**Proteins of Vicia costata plants grown under reduced, normal and increased precipitation in a desert steppe**

Vicia costata is a perennial legume of the desert steppe. In field plots its plants received normal precipitation, 60% less, or 60% more, and the proteins in these plants were compared across the three water regimes. Dehydrins and small heat shock proteins are classic plant proteins that accumulate under water deficit.

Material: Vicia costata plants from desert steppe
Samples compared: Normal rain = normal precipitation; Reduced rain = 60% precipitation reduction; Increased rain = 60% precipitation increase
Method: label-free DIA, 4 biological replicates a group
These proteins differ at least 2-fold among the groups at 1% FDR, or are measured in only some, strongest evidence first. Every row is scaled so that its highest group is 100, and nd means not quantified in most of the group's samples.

Heat shock protein 17.9 (L7UP05): Normal rain = 29, Reduced rain = 100, Increased rain = 6; Dehydrin a (DHNa): Normal rain = 31, Reduced rain = 100, Increased rain = 16; Peptidyl-prolyl cis-trans isomerase FKBP12 (FKBP12): Normal rain = 85, Reduced rain = 100, Increased rain = 45; Endoglucanase (KOR1): Normal rain = 61, Reduced rain = 46, Increased rain = 100; Pre-pro-cysteine proteinase (VFCYSPRO): Normal rain = 64, Reduced rain = 43, Increased rain = 100; Putative respiratory burst oxidase-like protein A (VFH_V179000): Normal rain = 83, Reduced rain = 43, Increased rain = 100.

Dehydrin a and a 17.9 kDa small heat shock protein reach their highest levels under reduced rain and stay much lower with normal or increased rain, as expected for water-deficit protection proteins. An endoglucanase, a cysteine proteinase and a respiratory burst oxidase-like protein peak under increased rain. Few proteins were quantified, and most were identified through sequences of related Vicia species, chiefly faba bean, so names are inferred by homology.